**Proteome of human 22Rv1, PC-3 and PNT1A prostate cell lines with and without long-term zinc exposure (rows 1–83 of 3003)**

Normal prostate epithelium accumulates unusually high zinc, and losing this ability is thought to be an early step in prostate cancer. Two prostate cancer lines, 22Rv1 (androgen-responsive, castration-resistant) and PC-3 (androgen-independent, from a bone metastasis), and the SV40-immortalized normal prostate epithelial line PNT1A were grown under long-term zinc exposure to derive zinc-accumulating sublines. Each subline was compared with its parental cells by label-free LC-MS of whole-cell protein extracts.

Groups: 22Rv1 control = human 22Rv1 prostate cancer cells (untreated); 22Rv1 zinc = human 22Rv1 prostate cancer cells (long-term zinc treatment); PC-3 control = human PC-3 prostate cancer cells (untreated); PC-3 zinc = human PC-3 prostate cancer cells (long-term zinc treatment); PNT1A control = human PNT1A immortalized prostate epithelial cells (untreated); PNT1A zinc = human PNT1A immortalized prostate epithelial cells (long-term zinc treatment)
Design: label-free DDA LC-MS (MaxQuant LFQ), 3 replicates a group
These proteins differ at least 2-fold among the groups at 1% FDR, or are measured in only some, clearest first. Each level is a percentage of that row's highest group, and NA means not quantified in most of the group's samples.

KRT7 – Keratin, type II cytoskeletal 7 [22Rv1 control = <1, 22Rv1 zinc = <1, PC-3 control = 31, PC-3 zinc = 100, PNT1A control = 13, PNT1A zinc = 12]
ANXA2/ANXA2P2 – Annexin A2 [22Rv1 control = <1, 22Rv1 zinc = <1, PC-3 control = 100, PC-3 zinc = 59, PNT1A control = 83, PNT1A zinc = 83]
CKB – Creatine kinase B-type [22Rv1 control = 100, 22Rv1 zinc = 37, PC-3 control = <1, PC-3 zinc = <1, PNT1A control = <1, PNT1A zinc = <1]
ANXA1 – Annexin A1 [22Rv1 control = <1, 22Rv1 zinc = <1, PC-3 control = 100, PC-3 zinc = 94, PNT1A control = 67, PNT1A zinc = 78]
VIM – Vimentin [22Rv1 control = <1, 22Rv1 zinc = <1, PC-3 control = 100, PC-3 zinc = 10, PNT1A control = 44, PNT1A zinc = 80]
LCP1 – Plastin-2 [22Rv1 control = <1, 22Rv1 zinc = <1, PC-3 control = 9, PC-3 zinc = 100, PNT1A control = <1, PNT1A zinc = <1]
GSTP1 – Glutathione S-transferase P [22Rv1 control = <1, 22Rv1 zinc = <1, PC-3 control = 27, PC-3 zinc = 38, PNT1A control = 100, PNT1A zinc = 86]
TGM2 – Protein-glutamine gamma-glutamyltransferase 2 [22Rv1 control = NA, 22Rv1 zinc = <1, PC-3 control = 60, PC-3 zinc = 100, PNT1A control = 6, PNT1A zinc = 18]
NES – Nestin [22Rv1 control = <1, 22Rv1 zinc = <1, PC-3 control = 100, PC-3 zinc = 33, PNT1A control = <1, PNT1A zinc = <1]
UTRN – Utrophin [22Rv1 control = <1, 22Rv1 zinc = <1, PC-3 control = 43, PC-3 zinc = 29, PNT1A control = 100, PNT1A zinc = 70]
MYOF – Myoferlin [22Rv1 control = <1, 22Rv1 zinc = <1, PC-3 control = 100, PC-3 zinc = 47, PNT1A control = 14, PNT1A zinc = 52]
ITGA3 – Integrin alpha-3 [22Rv1 control = <1, 22Rv1 zinc = <1, PC-3 control = 100, PC-3 zinc = 28, PNT1A control = 42, PNT1A zinc = 50]
AKR1B1 – Aldo-keto reductase family 1 member B1 [22Rv1 control = <1, 22Rv1 zinc = <1, PC-3 control = <1, PC-3 zinc = <1, PNT1A control = 92, PNT1A zinc = 100]
ALDH1A3 – Retinaldehyde dehydrogenase 3 [22Rv1 control = <1, 22Rv1 zinc = <1, PC-3 control = 73, PC-3 zinc = 100, PNT1A control = 5, PNT1A zinc = <1]
ANXA3 – Annexin A3 [22Rv1 control = <1, 22Rv1 zinc = <1, PC-3 control = 51, PC-3 zinc = 100, PNT1A control = 60, PNT1A zinc = 27]
S100A6 – Protein S100-A6 [22Rv1 control = <1, 22Rv1 zinc = NA, PC-3 control = 100, PC-3 zinc = 58, PNT1A control = 16, PNT1A zinc = 12]
ALDH1A1 – Aldehyde dehydrogenase 1A1 [22Rv1 control = <1, 22Rv1 zinc = 100, PC-3 control = 4, PC-3 zinc = 5, PNT1A control = <1, PNT1A zinc = <1]
HLA-A – HLA class I histocompatibility antigen, A alpha chain [22Rv1 control = <1, 22Rv1 zinc = <1, PC-3 control = 2, PC-3 zinc = 6, PNT1A control = 100, PNT1A zinc = 34]
LCN2 – Neutrophil gelatinase-associated lipocalin [22Rv1 control = <1, 22Rv1 zinc = <1, PC-3 control = 1, PC-3 zinc = 100, PNT1A control = 3, PNT1A zinc = <1]
MAOA – Amine oxidase [flavin-containing] A [22Rv1 control = 100, 22Rv1 zinc = 75, PC-3 control = <1, PC-3 zinc = 2, PNT1A control = NA, PNT1A zinc = <1]
COTL1 – Coactosin-like protein [22Rv1 control = <1, 22Rv1 zinc = <1, PC-3 control = 100, PC-3 zinc = 73, PNT1A control = 36, PNT1A zinc = 40]
CAVIN1 – Caveolae-associated protein 1 [22Rv1 control = NA, 22Rv1 zinc = NA, PC-3 control = <1, PC-3 zinc = NA, PNT1A control = 100, PNT1A zinc = 61]
STOM – Stomatin [22Rv1 control = 5, 22Rv1 zinc = 6, PC-3 control = <1, PC-3 zinc = <1, PNT1A control = 100, PNT1A zinc = 8]
FABP7 – Fatty acid-binding protein, brain [22Rv1 control = 100, 22Rv1 zinc = NA, PC-3 control = <1, PC-3 zinc = NA, PNT1A control = NA, PNT1A zinc = NA]
CAPN2 – Calpain-2 catalytic subunit [22Rv1 control = <1, 22Rv1 zinc = <1, PC-3 control = 100, PC-3 zinc = 36, PNT1A control = 34, PNT1A zinc = 48]
TAGLN – Transgelin [22Rv1 control = NA, 22Rv1 zinc = <1, PC-3 control = <1, PC-3 zinc = <1, PNT1A control = 80, PNT1A zinc = 100]
UCHL1 – Ubiquitin carboxyl-terminal hydrolase isozyme L1 [22Rv1 control = <1, 22Rv1 zinc = <1, PC-3 control = NA, PC-3 zinc = NA, PNT1A control = 55, PNT1A zinc = 100]
NQO1 – NAD(P)H dehydrogenase [quinone] 1 [22Rv1 control = <1, 22Rv1 zinc = 4, PC-3 control = 20, PC-3 zinc = 15, PNT1A control = 100, PNT1A zinc = 94]
EPHB3 – Ephrin type-B receptor 3 [22Rv1 control = NA, 22Rv1 zinc = 100, PC-3 control = <1, PC-3 zinc = NA, PNT1A control = NA, PNT1A zinc = <1]
VIL1 – Villin-1 [22Rv1 control = 14, 22Rv1 zinc = 100, PC-3 control = NA, PC-3 zinc = NA, PNT1A control = NA, PNT1A zinc = <1]
POGLUT3 – Protein O-glucosyltransferase 3 [22Rv1 control = 13, 22Rv1 zinc = <1, PC-3 control = 57, PC-3 zinc = 31, PNT1A control = 100, PNT1A zinc = 62]
CTNNA1 – Catenin alpha-1 [22Rv1 control = 100, 22Rv1 zinc = 78, PC-3 control = <1, PC-3 zinc = <1, PNT1A control = 54, PNT1A zinc = 47]
FLNC – Filamin-C [22Rv1 control = <1, 22Rv1 zinc = <1, PC-3 control = 100, PC-3 zinc = 25, PNT1A control = 37, PNT1A zinc = 71]
BDH1 – D-beta-hydroxybutyrate dehydrogenase, mitochondrial [22Rv1 control = 100, 22Rv1 zinc = 23, PC-3 control = <1, PC-3 zinc = <1, PNT1A control = <1, PNT1A zinc = 1]
NCEH1 – Neutral cholesterol ester hydrolase 1 [22Rv1 control = <1, 22Rv1 zinc = 8, PC-3 control = 100, PC-3 zinc = 36, PNT1A control = 41, PNT1A zinc = 45]
CLU – Clusterin [22Rv1 control = 4, 22Rv1 zinc = 100, PC-3 control = <1, PC-3 zinc = <1, PNT1A control = <1, PNT1A zinc = <1]
ANPEP – Aminopeptidase N [22Rv1 control = <1, 22Rv1 zinc = NA, PC-3 control = 100, PC-3 zinc = 16, PNT1A control = 14, PNT1A zinc = 3]
AKAP12 – A-kinase anchor protein 12 [22Rv1 control = 10, 22Rv1 zinc = 2, PC-3 control = 100, PC-3 zinc = 58, PNT1A control = 70, PNT1A zinc = 62]
TNS3 – Tensin-3 [22Rv1 control = 1, 22Rv1 zinc = 3, PC-3 control = 20, PC-3 zinc = 100, PNT1A control = 79, PNT1A zinc = 62]
SERPINB5 – Serpin B5 [22Rv1 control = NA, 22Rv1 zinc = <1, PC-3 control = 100, PC-3 zinc = 94, PNT1A control = <1, PNT1A zinc = NA]
ZNF185 – Zinc finger protein 185 [22Rv1 control = <1, 22Rv1 zinc = NA, PC-3 control = 100, PC-3 zinc = 48, PNT1A control = 9, PNT1A zinc = 11]
SUMF2 – Inactive C-alpha-formylglycine-generating enzyme 2 [22Rv1 control = 46, 22Rv1 zinc = 100, PC-3 control = <1, PC-3 zinc = <1, PNT1A control = 53, PNT1A zinc = 44]
FSCN1 – Fascin [22Rv1 control = 3, 22Rv1 zinc = 2, PC-3 control = 100, PC-3 zinc = 100, PNT1A control = 42, PNT1A zinc = 63]
KRT19 – Keratin, type I cytoskeletal 19 [22Rv1 control = 6, 22Rv1 zinc = 1, PC-3 control = 51, PC-3 zinc = 100, PNT1A control = 2, PNT1A zinc = 1]
PBLD – Phenazine biosynthesis-like domain-containing protein [22Rv1 control = 100, 22Rv1 zinc = 54, PC-3 control = NA, PC-3 zinc = <1, PNT1A control = <1, PNT1A zinc = NA]
RTN4 – Reticulon-4 [22Rv1 control = <1, 22Rv1 zinc = 1, PC-3 control = 100, PC-3 zinc = 94, PNT1A control = 36, PNT1A zinc = 43]
EPHA2 – Ephrin type-A receptor 2 [22Rv1 control = <1, 22Rv1 zinc = 4, PC-3 control = 100, PC-3 zinc = 20, PNT1A control = 4, PNT1A zinc = 11]
CAPG – Macrophage-capping protein [22Rv1 control = NA, 22Rv1 zinc = 2, PC-3 control = 90, PC-3 zinc = 100, PNT1A control = 69, PNT1A zinc = 67]
ITGB4 – Integrin beta-4 [22Rv1 control = <1, 22Rv1 zinc = <1, PC-3 control = 100, PC-3 zinc = 10, PNT1A control = 19, PNT1A zinc = 8]
PEG10 – Retrotransposon-derived protein PEG10 [22Rv1 control = 27, 22Rv1 zinc = 100, PC-3 control = 1, PC-3 zinc = 7, PNT1A control = NA, PNT1A zinc = NA]
CDH1 – Cadherin-1 [22Rv1 control = 11, 22Rv1 zinc = 100, PC-3 control = <1, PC-3 zinc = 15, PNT1A control = <1, PNT1A zinc = <1]
VCL – Vinculin [22Rv1 control = 6, 22Rv1 zinc = 5, PC-3 control = 100, PC-3 zinc = 80, PNT1A control = 15, PNT1A zinc = 22]
KRT18 – Keratin, type I cytoskeletal 18 [22Rv1 control = 9, 22Rv1 zinc = 4, PC-3 control = 25, PC-3 zinc = 100, PNT1A control = 92, PNT1A zinc = 75]
MSH2 – DNA mismatch repair protein Msh2 [22Rv1 control = 1, 22Rv1 zinc = <1, PC-3 control = 23, PC-3 zinc = 23, PNT1A control = 100, PNT1A zinc = 91]
SLC16A3 – Monocarboxylate transporter 4 [22Rv1 control = 8, 22Rv1 zinc = 2, PC-3 control = 100, PC-3 zinc = 47, PNT1A control = 38, PNT1A zinc = 60]
GBP1 – Guanylate-binding protein 1 [22Rv1 control = <1, 22Rv1 zinc = <1, PC-3 control = <1, PC-3 zinc = 15, PNT1A control = 100, PNT1A zinc = 55]
TUBA4A – Tubulin alpha-4A chain [22Rv1 control = 20, 22Rv1 zinc = 16, PC-3 control = 51, PC-3 zinc = 100, PNT1A control = 7, PNT1A zinc = 2]
BASP1 – Brain acid soluble protein 1 [22Rv1 control = 13, 22Rv1 zinc = <1, PC-3 control = 59, PC-3 zinc = 81, PNT1A control = 100, PNT1A zinc = 84]
NAPRT – Nicotinate phosphoribosyltransferase [22Rv1 control = 41, 22Rv1 zinc = 100, PC-3 control = <1, PC-3 zinc = NA, PNT1A control = 55, PNT1A zinc = 12]
AKR1C2 – Aldo-keto reductase family 1 member C2 [22Rv1 control = 68, 22Rv1 zinc = 100, PC-3 control = NA, PC-3 zinc = NA, PNT1A control = 7, PNT1A zinc = 2]
KRT8 – Keratin, type II cytoskeletal 8 [22Rv1 control = 16, 22Rv1 zinc = 5, PC-3 control = 27, PC-3 zinc = 77, PNT1A control = 100, PNT1A zinc = 73]
PYGL – Glycogen phosphorylase, liver form [22Rv1 control = 6, 22Rv1 zinc = <1, PC-3 control = 72, PC-3 zinc = 100, PNT1A control = 19, PNT1A zinc = 37]
PYGB – Glycogen phosphorylase, brain form [22Rv1 control = 2, 22Rv1 zinc = 2, PC-3 control = 100, PC-3 zinc = 37, PNT1A control = 16, PNT1A zinc = 20]
PLPP1 – Phospholipid phosphatase 1 [22Rv1 control = 100, 22Rv1 zinc = 18, PC-3 control = 1, PC-3 zinc = <1, PNT1A control = 2, PNT1A zinc = 2]
ME1 – NADP-dependent malic enzyme [22Rv1 control = NA, 22Rv1 zinc = 1, PC-3 control = 100, PC-3 zinc = 77, PNT1A control = 41, PNT1A zinc = 54]
ACSM3 – Acyl-coenzyme A synthetase ACSM3, mitochondrial [22Rv1 control = 100, 22Rv1 zinc = 57, PC-3 control = NA, PC-3 zinc = <1, PNT1A control = <1, PNT1A zinc = NA]
NEFL – Neurofilament light polypeptide [22Rv1 control = 1, 22Rv1 zinc = <1, PC-3 control = 100, PC-3 zinc = <1, PNT1A control = 1, PNT1A zinc = <1]
CNN2 – Calponin-2 [22Rv1 control = 3, 22Rv1 zinc = 2, PC-3 control = 20, PC-3 zinc = 24, PNT1A control = 80, PNT1A zinc = 100]
OPLAH – 5-oxoprolinase [22Rv1 control = 69, 22Rv1 zinc = 100, PC-3 control = 40, PC-3 zinc = 45, PNT1A control = 2, PNT1A zinc = 1]
LMO7 – LIM domain only protein 7 [22Rv1 control = <1, 22Rv1 zinc = <1, PC-3 control = 100, PC-3 zinc = 25, PNT1A control = 2, PNT1A zinc = 9]
HMGA1 – High mobility group protein HMG-I/HMG-Y [22Rv1 control = 3, 22Rv1 zinc = 3, PC-3 control = 100, PC-3 zinc = 50, PNT1A control = 5, PNT1A zinc = 14]
PAFAH1B3 – Platelet-activating factor acetylhydrolase IB subunit alpha1 [22Rv1 control = 100, 22Rv1 zinc = 98, PC-3 control = NA, PC-3 zinc = 2, PNT1A control = 34, PNT1A zinc = 40]
PDLIM4 – PDZ and LIM domain protein 4 [22Rv1 control = NA, 22Rv1 zinc = NA, PC-3 control = 30, PC-3 zinc = 2, PNT1A control = 95, PNT1A zinc = 100]
PDLIM7 – PDZ and LIM domain protein 7 [22Rv1 control = 1, 22Rv1 zinc = 1, PC-3 control = 55, PC-3 zinc = 81, PNT1A control = 81, PNT1A zinc = 100]
CAPS – Calcyphosin [22Rv1 control = <1, 22Rv1 zinc = 2, PC-3 control = 10, PC-3 zinc = 100, PNT1A control = <1, PNT1A zinc = 1]
TNFAIP2 – Tumor necrosis factor alpha-induced protein 2 [22Rv1 control = 1, 22Rv1 zinc = NA, PC-3 control = 3, PC-3 zinc = 29, PNT1A control = 100, PNT1A zinc = 25]
AHNAK2 – Protein AHNAK2 [22Rv1 control = 1, 22Rv1 zinc = 11, PC-3 control = 100, PC-3 zinc = 33, PNT1A control = 51, PNT1A zinc = 19]
MSH6 – DNA mismatch repair protein Msh6 [22Rv1 control = NA, 22Rv1 zinc = <1, PC-3 control = 19, PC-3 zinc = 16, PNT1A control = 95, PNT1A zinc = 100]
SLC4A7 – Sodium bicarbonate cotransporter 3 [22Rv1 control = 6, 22Rv1 zinc = 6, PC-3 control = 100, PC-3 zinc = 18, PNT1A control = 1, PNT1A zinc = 3]
PSMB9 – Proteasome subunit beta type-9 [22Rv1 control = <1, 22Rv1 zinc = 3, PC-3 control = 2, PC-3 zinc = 25, PNT1A control = 100, PNT1A zinc = 95]
RBM47 – RNA-binding protein 47 [22Rv1 control = 45, 22Rv1 zinc = 100, PC-3 control = 1, PC-3 zinc = 2, PNT1A control = <1, PNT1A zinc = NA]
SLC4A2 – Anion exchange protein 2 [22Rv1 control = 78, 22Rv1 zinc = 100, PC-3 control = 1, PC-3 zinc = 2, PNT1A control = 3, PNT1A zinc = NA]
ACSL4 – Long-chain-fatty-acid--CoA ligase 4 [22Rv1 control = 3, 22Rv1 zinc = 3, PC-3 control = 100, PC-3 zinc = 44, PNT1A control = 75, PNT1A zinc = 99]

Most of the top rows separate the three cell lines rather than zinc status. Creatine kinase B, MAOA and FABP7 are highest in 22Rv1, and vimentin, nestin and annexins in PC-3, while GSTP1, AKR1B1, transgelin and CAVIN1 are highest in PNT1A; the low GSTP1 in 22Rv1 fits its known silencing in many prostate cancers. The zinc-adapted sublines were derived by prolonged selection, so some on/off differences from parental cells, such as ALDH1A1 in 22Rv1 or LCN2 and plastin-2 in PC-3, may reflect clonal selection as well as zinc itself.